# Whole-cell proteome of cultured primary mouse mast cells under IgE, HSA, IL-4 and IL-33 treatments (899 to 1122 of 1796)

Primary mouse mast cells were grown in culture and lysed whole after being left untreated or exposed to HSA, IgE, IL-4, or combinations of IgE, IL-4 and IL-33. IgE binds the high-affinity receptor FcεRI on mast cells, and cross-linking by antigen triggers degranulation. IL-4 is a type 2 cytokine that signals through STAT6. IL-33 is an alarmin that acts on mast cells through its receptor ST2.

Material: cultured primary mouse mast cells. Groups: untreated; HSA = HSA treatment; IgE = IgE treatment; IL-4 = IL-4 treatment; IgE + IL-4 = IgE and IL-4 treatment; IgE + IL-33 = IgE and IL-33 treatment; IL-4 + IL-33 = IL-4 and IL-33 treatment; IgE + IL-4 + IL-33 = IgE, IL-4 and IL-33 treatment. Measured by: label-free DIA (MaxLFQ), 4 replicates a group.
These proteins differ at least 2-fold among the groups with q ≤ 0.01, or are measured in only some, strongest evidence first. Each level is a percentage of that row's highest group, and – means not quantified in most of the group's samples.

| Symbol | Protein | untreated | HSA | IgE | IL-4 | IgE + IL-4 | IgE + IL-33 | IL-4 + IL-33 | IgE + IL-4 + IL-33 |
| --- | --- | --- | --- | --- | --- | --- | --- | --- | --- |
| Rad51ap1 | RAD51-associated protein 1 | 100 | 97 | 91 | 55 | 62 | 60 | 59 | 33 |
| Copz1 | Coatomer subunit zeta-1 | 41 | 45 | 36 | 43 | 47 | 69 | 79 | 100 |
| Atm | Serine-protein kinase ATM | 100 | 83 | 82 | 54 | 46 | 80 | 43 | 38 |
| Ywhaz | 14-3-3 protein zeta/delta | 43 | 45 | 46 | 59 | 61 | 68 | 85 | 100 |
| Mgrn1 | E3 ubiquitin-protein ligase MGRN1 | 95 | 84 | – | 100 | 92 | 34 | 68 | 52 |
| Papss2 | Bifunctional 3'-phosphoadenosine 5'-phosphosulfate synthase 2 | 53 | 60 | 48 | 64 | 61 | 62 | 82 | 100 |
| Vamp4 | Vesicle-associated membrane protein 4 | 61 | 61 | 52 | 97 | 100 | 40 | 67 | 67 |
| Tpbgl | Trophoblast glycoprotein-like | 87 | 88 | 82 | 40 | 54 | 100 | 63 | 53 |
| Tbcel | Tubulin-specific chaperone cofactor E-like protein | 49 | 42 | 50 | 59 | 44 | 63 | 100 | 88 |
| Ap4b1 | AP-4 complex subunit beta-1 | 95 | 100 | 88 | 55 | 31 | 96 | 43 | 77 |
| Ttc7b | Tetratricopeptide repeat protein 7B | 97 | 92 | 100 | 49 | 60 | 97 | 57 | 60 |
| Hadh | Hydroxyacyl-coenzyme A dehydrogenase, mitochondrial | 68 | 59 | 85 | 73 | 100 | 54 | 47 | 50 |
| Ddx19b | RNA helicase | 64 | 60 | 62 | 78 | 100 | 47 | 38 | 35 |
| Lipe | Hormone-sensitive lipase | 78 | 78 | 74 | 72 | 100 | 58 | 48 | 53 |
| Dnmt1 | DNA (cytosine-5)-methyltransferase 1 | 100 | 93 | 84 | 69 | 57 | 70 | 60 | 48 |
| Tp53bp1 | TP53-binding protein 1 | 100 | 88 | 79 | 84 | 69 | 59 | 59 | 44 |
| Pnpla7 | Patatin-like phospholipase domain-containing protein 7 | 100 | 76 | 88 | 55 | 36 | 72 | 50 | 44 |
| Atf7ip | Activating transcription factor 7-interacting protein 1 | 100 | 89 | 77 | 77 | 58 | 72 | 58 | 45 |
| Surf4 | Surfeit locus protein 4 | 38 | 45 | 45 | 39 | 40 | 57 | 62 | 100 |
| Kat6a | Histone acetyltransferase KAT6A | 86 | 85 | 100 | 69 | 43 | 56 | 37 | 34 |
| 5031439G07Rik | RIKEN cDNA 5031439G07 gene | 100 | 85 | 86 | 43 | 43 | 87 | 43 | 42 |
| Nt5c | 5'(3')-deoxyribonucleotidase, cytosolic type | 46 | 48 | 55 | 64 | 70 | 81 | 100 | 98 |
| Kif22 | Kinesin-like protein KIF22 | 100 | 81 | 67 | 37 | 38 | 68 | 48 | 31 |
| Mrpl16 | Large ribosomal subunit protein uL16m | 80 | 81 | 94 | 58 | 42 | 100 | 84 | 72 |
| Clta | Clathrin light chain A | 40 | 48 | 51 | 100 | 83 | 70 | 89 | 89 |
| Fam110c | Protein FAM110C | 47 | 48 | 54 | 76 | 100 | 43 | 46 | 58 |
| Kif23 | Kinesin-like protein KIF23 | 62 | 69 | 72 | 72 | 100 | 43 | 30 | 48 |
| Asns | Asparagine synthetase [glutamine-hydrolyzing] | 54 | 57 | 49 | 54 | 37 | 38 | 100 | 62 |
| Wdr4 | tRNA (guanine-N(7)-)-methyltransferase non-catalytic subunit WDR4 | 92 | 100 | 95 | 72 | 86 | 59 | 50 | 48 |
| Traf3ip3 | TRAF3-interacting JNK-activating modulator | – | – | – | 31 | – | 25 | 100 | 65 |
| Mtif2 | Translation initiation factor IF-2, mitochondrial | 86 | 51 | 69 | 33 | 53 | 100 | 77 | 76 |
| Anapc15 | Anaphase-promoting complex subunit 15 | 63 | 70 | 74 | 86 | 100 | 48 | 58 | 42 |
| Nek7 | Serine/threonine-protein kinase Nek7 | 55 | 54 | 53 | 52 | 49 | 100 | 86 | 91 |
| Apoe | Apolipoprotein E | 41 | 46 | 41 | 100 | 76 | – | – | – |
| Tdp2 | Tyrosyl-DNA phosphodiesterase 2 | 100 | 94 | 100 | 64 | 99 | 50 | 43 | 43 |
| Pank4 | 4'-phosphopantetheine phosphatase | 100 | 100 | 99 | 52 | 43 | 97 | 51 | 49 |
| Peak1 | Inactive tyrosine-protein kinase PEAK1 | 83 | 100 | 86 | 57 | 62 | 100 | 54 | 48 |
| 4930572O03Rik | Predicted gene, 21149 | 96 | 96 | 100 | 32 | 45 | 68 | 21 | 30 |
| Akr1a1 | Aldo-keto reductase family 1 member A1 | 46 | 49 | 47 | 63 | 54 | 82 | 89 | 100 |
| Arid4b | AT-rich interactive domain-containing protein 4B | 100 | 94 | 76 | 78 | 48 | 68 | 66 | 39 |
| Wbp2 | WW domain-binding protein 2 | 40 | 44 | 41 | 45 | 49 | 60 | 82 | 100 |
| Sf3b5 | Splicing factor 3B subunit 5 | 41 | 47 | 52 | 85 | 64 | 83 | 100 | 97 |
| Cat | Catalase | 67 | 59 | 65 | 57 | 46 | 100 | 72 | 75 |
| Cdkn1a | Cyclin-dependent kinase inhibitor 1 | 72 | 60 | 41 | 56 | 56 | 61 | 90 | 100 |
| Pelp1 | Proline-, glutamic acid- and leucine-rich protein 1 | 100 | 85 | 85 | 52 | 41 | 71 | 60 | 66 |
| Zhx1 | Zinc fingers and homeoboxes protein 1 | 100 | 100 | 84 | 92 | 75 | 55 | 41 | 42 |
| Phf24 | PHD finger protein 24 | 100 | 89 | 66 | 51 | – | 58 | 40 | – |
| Slc35c2 | Solute carrier family 35 member C2 | 50 | 63 | 50 | 48 | 100 | 26 | 55 | 62 |
| Spint1 | Kunitz-type protease inhibitor 1 | 28 | 35 | 41 | 50 | 65 | 59 | 100 | 69 |
| Ube2g2 | Ubiquitin-conjugating enzyme E2 G2 | 49 | 39 | 34 | 44 | 41 | 64 | 94 | 100 |
| Baz2a | Bromodomain adjacent to zinc finger domain protein 2A | 100 | 99 | 97 | 81 | 47 | 84 | 77 | 61 |
| Prpf8 | Pre-mRNA-processing-splicing factor 8 | 100 | 85 | 93 | 50 | 44 | 92 | 73 | 86 |
| Mab21l1 | Putative nucleotidyltransferase MAB21L1 | 100 | 86 | 71 | 69 | 68 | 52 | 51 | 47 |
| Sec61a1 | Protein transport protein Sec61 subunit alpha isoform 1 | 42 | 41 | 41 | 30 | 31 | 50 | 60 | 100 |
| Cenpc | Centromere protein C | 95 | 100 | 93 | 69 | 87 | 75 | 50 | 42 |
| Krr1 | KRR1 small subunit processome component homolog | 90 | 85 | 78 | 76 | 47 | 100 | 81 | 70 |
| Cd72 | B-cell differentiation antigen CD72 | 53 | 45 | 68 | 78 | 100 | – | 52 | 32 |
| Rsbn1 | Lysine-specific demethylase 9 | 81 | 86 | 100 | 82 | 87 | 67 | 51 | 42 |
| Ep400 | E1A-binding protein p400 | 100 | 89 | 91 | 68 | 43 | 85 | 65 | 59 |
| Slc26a2 | Sulfate transporter | 36 | 54 | 51 | 61 | 96 | 31 | 72 | 100 |
| Utp20 | Small subunit processome component 20 homolog | 100 | 78 | 58 | 53 | 39 | 51 | 55 | 47 |
| G6pdx | Glucose-6-phosphate 1-dehydrogenase X | 57 | 60 | 57 | 50 | 43 | 100 | 77 | 92 |
| Micu2 | Calcium uptake protein 2, mitochondrial | 95 | 85 | 100 | 54 | 66 | 88 | 49 | 59 |
| Znf865 | Zinc finger protein 865 | 78 | 89 | 100 | 69 | 42 | 83 | 74 | 60 |
| Ercc2 | General transcription and DNA repair factor IIH helicase subunit XPD | 59 | 100 | 82 | – | – | 23 | – | – |
| Themis2 | Protein THEMIS2 | 85 | 100 | 94 | 83 | 93 | 58 | 46 | 41 |
| Tent4b | Terminal nucleotidyltransferase 4B | 100 | 95 | 72 | 65 | 52 | 58 | 56 | 43 |
| Nup155 | Nuclear pore complex protein Nup155 | 93 | 91 | 96 | 55 | 40 | 100 | 76 | 91 |
| Rpl28 | Large ribosomal subunit protein eL28 | 40 | 52 | 58 | 54 | 60 | 100 | 70 | 89 |
| Alg11 | GDP-Man:Man(3)GlcNAc(2)-PP-Dol alpha-1,2-mannosyltransferase | 78 | 76 | 94 | 58 | 26 | 100 | 78 | 94 |
| Pdcd4 | Programmed cell death protein 4 | 100 | 86 | 91 | 73 | 69 | 88 | 68 | 48 |
| Mvd | Diphosphomevalonate decarboxylase | 59 | 67 | 62 | 53 | 62 | 47 | 81 | 100 |
| Bloc1s4 | Biogenesis of lysosome-related organelles complex 1 subunit 4 | 46 | 60 | 51 | 78 | 100 | 58 | 69 | 58 |
| S1pr2 | Sphingosine 1-phosphate receptor 2 | 68 | 56 | 62 | 69 | 100 | 35 | 84 | 95 |
| Hjurp | Holliday junction recognition protein | 100 | 100 | 84 | 81 | 50 | 69 | 50 | 33 |
| Abcc4 | ATP-binding cassette sub-family C member 4 | 45 | 58 | 50 | 77 | 69 | 46 | 100 | 90 |
| Pask | PAS domain-containing serine/threonine-protein kinase | 100 | 87 | 86 | 57 | 45 | 59 | 47 | 38 |
| Rsrp1 | Arginine/serine-rich protein 1 | 83 | 100 | 89 | 75 | 79 | 55 | 39 | 32 |
| Agpat3 | 1-acyl-sn-glycerol-3-phosphate acyltransferase gamma | 87 | 100 | 92 | 44 | 39 | 54 | 40 | 60 |
| Mysm1 | Deubiquitinase MYSM1 | 68 | 75 | 74 | 80 | 100 | 52 | 42 | 36 |
| Zfp607b | Zinc finger protein 607B | 93 | 95 | 100 | 41 | 39 | 54 | 32 | 39 |
| Fam111a | Serine protease FAM111A | 100 | 96 | 79 | 60 | 57 | 76 | 47 | 35 |
| Ncoa2 | Nuclear receptor coactivator 2 | 100 | 97 | 95 | 78 | 62 | 72 | 55 | 45 |
| Zdhhc5 | Palmitoyltransferase ZDHHC5 | 55 | 57 | 59 | 100 | 91 | 50 | 84 | 73 |
| Megf9 | Multiple epidermal growth factor-like domains protein 9 | 100 | 85 | 79 | 83 | 98 | 51 | 57 | 40 |
| Ndufa9 | NADH dehydrogenase [ubiquinone] 1 alpha subcomplex subunit 9, mitochondrial | 77 | 84 | 100 | 47 | 44 | 95 | 67 | 100 |
| Crtc3 | CREB-regulated transcription coactivator 3 | 52 | 58 | 59 | 98 | 100 | 47 | 60 | 55 |
| Bcl9l | B-cell CLL/lymphoma 9-like protein | 82 | 100 | 100 | 84 | 97 | 68 | 58 | 46 |
| Tmem181a | Transmembrane protein 181A | 43 | 58 | 61 | 79 | 100 | 63 | 70 | 75 |
| Coq8b | Atypical kinase COQ8B, mitochondrial | 100 | 72 | 73 | 68 | 26 | 57 | 63 | 60 |
| Ddx56 | Probable ATP-dependent RNA helicase DDX56 | 100 | 82 | 75 | 61 | 45 | 71 | 64 | 52 |
| Slc7a1 | High affinity cationic amino acid transporter 1 | 50 | 49 | 60 | 66 | 69 | 39 | 100 | 93 |
| Ube2r2 | Ubiquitin-conjugating enzyme E2 R2 | 53 | 52 | 45 | 72 | 88 | 69 | 100 | 93 |
| Mboat7 | Membrane-bound acylglycerophosphatidylinositol O-acyltransferase MBOAT7 | 49 | 60 | 58 | 33 | 41 | 68 | 58 | 100 |
| Tdp1 | Tyrosyl-DNA phosphodiesterase 1 | 86 | 75 | 77 | 76 | 100 | 49 | 42 | 46 |
| Rad21 | Double-strand-break repair protein rad21 homolog | 100 | 91 | 88 | 78 | 60 | 68 | 61 | 48 |
| Gpr141 | Probable G-protein coupled receptor 141 | 40 | 77 | 67 | 60 | 93 | 61 | 81 | 100 |
| Alg13 | UDP-N-acetylglucosamine transferase subunit ALG13 | 100 | 91 | 84 | 62 | 94 | 37 | 36 | 53 |
| Msrb2 | Methionine-R-sulfoxide reductase B2, mitochondrial | 50 | 54 | 58 | 82 | 100 | 52 | 59 | 67 |
| Stk26 | Serine/threonine-protein kinase 26 | 100 | 89 | 72 | 59 | 40 | 82 | 86 | 40 |
| D030056L22Rik | RIKEN cDNA D030056L22 gene | 93 | 100 | 96 | 82 | 64 | 61 | 74 | 48 |
| Ankrd44 | Serine/threonine-protein phosphatase 6 regulatory ankyrin repeat subunit B | 90 | 80 | 99 | 59 | 47 | 100 | 70 | 83 |
| Ctdspl2 | CTD small phosphatase-like protein 2 | 100 | 94 | 98 | 71 | 65 | 67 | 58 | 43 |
| Lypla2 | Acyl-protein thioesterase 2 | 56 | 55 | 46 | 40 | 38 | 80 | 69 | 100 |
| Appl2 | DCC-interacting protein 13-beta | 98 | 92 | 100 | 66 | 44 | 84 | 53 | 40 |
| Fasn | Fatty acid synthase | 43 | 48 | 42 | 54 | 44 | 46 | 78 | 100 |
| Leng8 | Leukocyte receptor cluster member 8 homolog | 94 | 100 | 90 | 96 | 87 | 70 | 63 | 37 |
| Praf2 | PRA1 family protein 2 | 57 | 54 | 59 | 47 | 57 | 65 | 73 | 100 |
| Terf2 | Telomeric repeat-binding factor 2 | 100 | 89 | 84 | 69 | 46 | 87 | 58 | 51 |
| Zfp444 | Zinc finger protein 444 | 89 | 95 | 91 | 100 | 90 | 60 | 70 | 41 |
| Gltp | Glycolipid transfer protein | 100 | 81 | 68 | 59 | 48 | 71 | 40 | 45 |
| Kdm2b | Lysine-specific demethylase 2B | 98 | 100 | 96 | 80 | 82 | 67 | 59 | 44 |
| Rchy1 | RING finger and CHY zinc finger domain-containing protein 1 | 68 | 49 | 66 | 58 | 46 | 76 | 96 | 100 |
| Mblac1 | Metallo-beta-lactamase domain-containing protein 1 | 70 | 62 | 67 | 94 | 100 | 55 | 55 | 45 |
| Glul | Glutamine synthetase | 46 | 46 | 55 | 77 | 71 | 90 | 90 | 100 |
| Alg1 | Chitobiosyldiphosphodolichol beta-mannosyltransferase | 35 | 50 | 61 | 46 | 29 | 78 | 100 | 98 |
| Mcpt4 | Mast cell protease 4 | 54 | 74 | 78 | 53 | 100 | 56 | 34 | 50 |
| Creg1 | Protein CREG1 | 49 | 46 | 45 | 68 | 74 | 40 | 79 | 100 |
| Sirt3 | NAD-dependent protein deacetylase sirtuin-3 | 100 | 41 | 35 | 41 | 51 | 32 | 33 | 22 |
| Cpsf3 | Cleavage and polyadenylation specificity factor subunit 3 | 100 | 88 | 94 | 49 | 40 | 76 | 58 | 71 |
| Golph3 | Golgi phosphoprotein 3 | 51 | 44 | 48 | 44 | 62 | 65 | 88 | 100 |
| Vsig10l | V-set and immunoglobulin domain-containing protein 10-like | 100 | 59 | 43 | 43 | 51 | 47 | 43 | 36 |
| Trabd | TraB domain-containing protein | 44 | 46 | – | – | – | 95 | 100 | 98 |
| Amph | Amphiphysin | 85 | 90 | 90 | 65 | 100 | 69 | 44 | 55 |
| Yipf6 | Protein YIPF6 | 39 | 64 | 59 | 86 | 79 | 41 | 87 | 100 |
| Samd4b | Protein Smaug homolog 2 | 100 | 89 | 88 | 79 | 96 | 62 | 45 | 39 |
| Ezh2 | Histone-lysine N-methyltransferase EZH2 | 100 | 95 | 73 | 72 | 46 | 82 | 77 | 55 |
| Lxn | Latexin | 56 | 61 | 57 | 40 | 50 | 87 | 63 | 100 |
| Ankh | Mineralization regulator ANKH | 48 | 66 | 68 | 84 | 100 | 46 | 54 | 57 |
| Egr1 | Early growth response protein 1 | 37 | 46 | 69 | 100 | 98 | 39 | 40 | 48 |
| Rbmx2 | RNA-binding motif protein, X-linked 2 | 100 | 99 | 89 | 65 | 46 | 82 | 63 | 57 |
| Sox5 | Transcription factor SOX-5 | 88 | 41 | 63 | 61 | 100 | 88 | 57 | 55 |
| Hmox1 | Heme oxygenase 1 | 96 | 87 | 71 | 52 | 36 | 100 | 63 | 68 |
| Asah2 | Neutral ceramidase | 56 | 69 | 43 | 76 | 100 | 37 | 61 | 77 |
| Tfb1m | Dimethyladenosine transferase 1, mitochondrial | 61 | 48 | 52 | 82 | 100 | 43 | 56 | 48 |
| Nkrf | NF-kappa-B-repressing factor | 100 | 89 | 77 | 79 | 69 | 45 | 61 | 55 |
| Pcbd1 | Pterin-4-alpha-carbinolamine dehydratase | 34 | 32 | 39 | 56 | 64 | 36 | 82 | 100 |
| Hmbox1 | Homeobox-containing protein 1 | 100 | 94 | 82 | 73 | 53 | 63 | 50 | 46 |
| Tubb4b | Tubulin beta-4B chain | 51 | 50 | 56 | 45 | 57 | 65 | 84 | 100 |
| Ercc6l | DNA excision repair protein ERCC-6-like | 100 | 92 | 98 | 75 | 70 | 54 | 51 | 41 |
| Med23 | Mediator of RNA polymerase II transcription subunit 23 | 86 | 73 | 63 | – | 32 | 100 | 78 | 98 |
| Txndc9 | Thioredoxin domain-containing protein 9 | 44 | 44 | 46 | 67 | 60 | 69 | 100 | 100 |
| Znf219 | Zinc finger protein 219 | 87 | 93 | 100 | 86 | 93 | 64 | 57 | 49 |
| Stard4 | StAR-related lipid transfer protein 4 | 38 | 37 | 44 | 47 | 39 | 77 | 100 | 87 |
| Fcgr2b | Fc receptor, IgG, low affinity IIb | 48 | 53 | 56 | 97 | 100 | 50 | 96 | 75 |
| Phf14 | PHD finger protein 14 | 100 | 88 | 86 | 82 | 64 | 71 | 60 | 48 |
| Rpl27 | Large ribosomal subunit protein eL27 | 36 | 49 | 43 | 75 | 84 | 67 | 80 | 100 |
| Lgals3 | Galectin-3 | 48 | 49 | 43 | 37 | 54 | 100 | 74 | 96 |
| Lipa | Lysosomal acid lipase/cholesteryl ester hydrolase | 54 | 72 | 75 | 38 | 56 | 100 | 51 | 84 |
| Ube2n | Ubiquitin-conjugating enzyme E2 N | 47 | 46 | 43 | 55 | 58 | 67 | 77 | 100 |
| H1-3 | Histone H1.3 | 100 | 85 | 92 | 65 | 68 | 72 | 56 | 40 |
| Ifitm2 | Interferon-induced transmembrane protein 2 | 48 | 57 | 61 | 68 | 86 | 79 | 97 | 100 |
| Fbxo28 | F-box only protein 28 | 88 | 83 | 92 | 99 | 100 | 64 | 59 | 37 |
| Fcgr3 | Low affinity immunoglobulin gamma Fc region receptor III | 47 | 55 | 63 | 91 | 100 | 45 | 79 | 58 |
| Ddah2 | Putative hydrolase DDAH2 | 81 | 81 | 80 | 88 | 100 | 50 | 65 | 62 |
| Ldhb | L-lactate dehydrogenase B chain | 22 | 54 | 100 | 46 | 93 | 53 | – | 69 |
| Tnfrsf10b | Tumor necrosis factor receptor superfamily member 10B | 68 | 80 | 50 | 91 | 80 | 40 | 100 | 58 |
| Sdha | Succinate dehydrogenase [ubiquinone] flavoprotein subunit, mitochondrial | 93 | 78 | 100 | 50 | 42 | 93 | 71 | 75 |
| Bod1l | Biorientation of chromosomes in cell division protein 1-like 1 | 76 | 88 | 86 | 88 | 100 | 57 | 52 | 46 |
| Spcs3 | Signal peptidase complex subunit 3 | 40 | 43 | 44 | 39 | 45 | 63 | 65 | 100 |
| St3gal1 | CMP-N-acetylneuraminate-beta-galactosamide-alpha-2,3-sialyltransferase 1 | 100 | 78 | – | – | – | – | 29 | 43 |
| Ect2 | Protein ECT2 | 100 | 84 | 65 | 29 | – | 55 | 55 | – |
| H2-DMb1 | Class II histocompatibility antigen, M beta 1 chain | 50 | 54 | 54 | 92 | 100 | 73 | 99 | 97 |
| Atad5 | ATPase family AAA domain-containing protein 5 | 100 | 83 | 68 | 59 | 49 | 57 | 50 | 34 |
| Nsd2 | Histone-lysine N-methyltransferase NSD2 | 100 | 90 | 49 | – | – | 36 | 82 | – |
| Uprt | Uracil phosphoribosyltransferase homolog | 54 | 45 | 50 | 55 | 59 | 75 | 76 | 100 |
| Mtch2 | Mitochondrial carrier homolog 2 | 57 | 55 | 74 | 35 | 49 | 100 | 68 | 98 |
| Ubr1 | E3 ubiquitin-protein ligase UBR1 | 100 | 75 | 75 | 46 | 38 | 61 | 50 | 62 |
| Cd300ld3 | CMRF35-like molecule 3 | 64 | 62 | 62 | 42 | 46 | 100 | 75 | 44 |
| Ccp110 | Centriolar coiled-coil protein of 110 kDa | 89 | 93 | 100 | 76 | 78 | 56 | 43 | 31 |
| Rps20 | Small ribosomal subunit protein uS10 | 48 | 49 | 59 | 65 | 61 | 90 | 100 | 96 |
| Arsk | Arylsulfatase K | 70 | 74 | 100 | 41 | 67 | 97 | 44 | 53 |
| Atp6v1g1 | V-type proton ATPase subunit G 1 | 43 | 58 | 57 | 88 | 89 | 86 | 99 | 100 |
| Ubqln1 | Ubiquilin-1 | 56 | 60 | 53 | 97 | 100 | 49 | 67 | 53 |
| Sec24a | Protein transport protein Sec24A | 74 | 57 | 46 | 52 | 38 | 75 | 79 | 100 |
| Oga | Protein O-GlcNAcase | 93 | 82 | 89 | 58 | 46 | 100 | 74 | 75 |
| Nup107 | Nuclear pore complex protein Nup107 | 100 | 81 | 84 | 69 | 42 | 88 | 74 | 73 |
| Rpl8 | Large ribosomal subunit protein uL2 | 44 | 53 | 72 | 63 | 67 | 93 | 79 | 100 |
| Q5EBG8 | Uncharacterized protein C1orf50 homolog | 43 | 43 | 63 | 70 | 100 | 65 | 74 | 66 |
| Mrps34 | Small ribosomal subunit protein mS34 | 93 | 80 | 96 | 79 | 100 | 58 | 62 | 48 |
| Rbm45 | RNA-binding protein 45 | 100 | 74 | 69 | 49 | 59 | 58 | 37 | 47 |
| Irgq | Immunity-related GTPase family Q protein | 52 | 48 | 50 | 59 | 59 | 69 | 85 | 100 |
| L2hgdh | L-2-hydroxyglutarate dehydrogenase, mitochondrial | 100 | 77 | 80 | 64 | 45 | 89 | 40 | 32 |
| Fkbp11 | Peptidyl-prolyl cis-trans isomerase FKBP11 | 49 | 51 | 51 | 88 | 78 | 41 | 100 | 69 |
| Hsd3b7 | 3 beta-hydroxysteroid dehydrogenase type 7 | 69 | 90 | 94 | 49 | 50 | 100 | 39 | 59 |
| Zc3h10 | Zinc finger CCCH domain-containing protein 10 | 86 | 87 | 79 | 93 | 100 | 61 | 64 | 50 |
| Copz2 | Coatomer subunit zeta-2 | 48 | 52 | 50 | 57 | 63 | 58 | 64 | 100 |
| Notch1 | Neurogenic locus notch homolog protein 1 | 100 | 74 | 78 | 84 | 80 | 42 | 73 | 66 |
| Trrap | Transformation/transcription domain-associated protein | 100 | 86 | 88 | 47 | 61 | 72 | 50 | 55 |
| Kif2c | Kinesin-like protein KIF2C | 100 | 93 | 83 | 61 | 48 | 56 | 61 | 36 |
| Spcs2 | Signal peptidase complex subunit 2 | 45 | 51 | 55 | 58 | 58 | 63 | 81 | 100 |
| Gtse1 | G2 and S phase-expressed protein 1 | 100 | 99 | 85 | 58 | 74 | 67 | 59 | 37 |
| Hgh1 | Protein HGH1 homolog | 61 | 49 | 40 | 51 | 53 | 51 | 100 | 81 |
| Arid4a | AT-rich interactive domain-containing protein 4A | 100 | 88 | 94 | 76 | 72 | 77 | 62 | 48 |
| Scn1b | Sodium channel regulatory subunit beta-1 | – | – | – | 50 | 52 | 43 | 100 | 58 |
| Spcs1 | Signal peptidase complex subunit 1 | 38 | 41 | 38 | 37 | 42 | 62 | 72 | 100 |
| Slc1a5 | Neutral amino acid transporter B(0) | 50 | 55 | 54 | 75 | 100 | 44 | 93 | 82 |
| Ube2k | Ubiquitin-conjugating enzyme E2 K | 53 | 49 | 48 | 53 | 54 | 71 | 91 | 100 |
| Pdlim2 | PDZ and LIM domain protein 2 | 56 | 51 | 57 | 53 | 46 | 100 | 75 | 69 |
| Slc25a17 | Peroxisomal membrane protein PMP34 | 67 | 100 | 75 | 46 | 25 | 62 | 61 | 92 |
| Lbh | Protein LBH | 68 | 76 | 63 | 90 | 100 | 44 | 66 | 57 |
| Thumpd2 | U6 snRNA (guanine-N(2))-methyltransferase THUMPD2 | 47 | 55 | 74 | 78 | 100 | 36 | – | – |
| Txndc12 | Thioredoxin domain-containing protein 12 | 49 | 60 | 61 | 88 | 100 | 72 | 93 | 87 |
| Anpep | Aminopeptidase N | 42 | 53 | 50 | 72 | 100 | 57 | 77 | 85 |
| Prdm10 | PR domain zinc finger protein 10 | 100 | 89 | 77 | 73 | 41 | 83 | 53 | 36 |
| Atp5mf | ATP synthase F(0) complex subunit f, mitochondrial | 44 | 57 | 72 | 71 | 71 | 100 | 84 | 94 |
| Blm | RecQ-like DNA helicase BLM | 100 | 97 | 85 | 81 | 63 | 73 | 68 | 45 |
| Acad10 | Acyl-CoA dehydrogenase family member 10 | 85 | 64 | 91 | 54 | 63 | 100 | 36 | 38 |
| Ggct | Gamma-glutamylcyclotransferase | 44 | 61 | 60 | 68 | 98 | 60 | 70 | 100 |
| Nutf2 | Nuclear transport factor 2 | 42 | 36 | 40 | 36 | 41 | 66 | 96 | 100 |
| Kifbp | KIF-binding protein | 100 | 97 | 91 | 67 | 43 | 86 | 73 | 83 |
| Arhgap26 | Rho GTPase-activating protein 26 | 70 | 38 | 49 | – | – | 100 | 93 | 97 |
| Ccdc28b | Coiled-coil domain-containing protein 28B | 31 | 91 | 49 | 100 | 83 | 62 | 71 | 58 |
| Tram1 | Translocating chain-associated membrane protein 1 | 40 | 46 | 36 | 34 | 31 | 51 | 65 | 100 |
| Ube2z | Ubiquitin-conjugating enzyme E2 Z | 56 | 51 | 46 | 46 | 47 | 64 | 80 | 100 |
| Eef1b | Elongation factor 1-beta | 44 | 51 | 45 | 100 | 95 | 53 | 92 | 73 |
| Pcna | Proliferating cell nuclear antigen | 90 | 75 | 65 | 50 | 48 | 86 | 100 | 86 |
| Pgls | 6-phosphogluconolactonase | 53 | 46 | 42 | 51 | 52 | 68 | 85 | 100 |
| Ssh3 | Protein phosphatase Slingshot homolog 3 | 93 | 83 | 91 | 49 | 61 | 100 | 64 | 87 |
| Blvrb | Flavin reductase (NADPH) | 65 | 63 | 57 | 44 | 47 | 100 | 50 | 74 |
| Gnl2 | Nucleolar GTP-binding protein 2 | 92 | 100 | 82 | 41 | 40 | 82 | 64 | 67 |
| Wdr59 | GATOR2 complex protein WDR59 | 67 | 61 | 100 | 43 | – | 61 | 35 | 60 |
| Eif3k | Eukaryotic translation initiation factor 3 subunit K | 64 | 55 | 49 | 56 | 42 | 66 | 83 | 100 |
| Pias1 | E3 SUMO-protein ligase PIAS1 | 100 | 83 | 53 | 37 | – | 60 | 51 | 49 |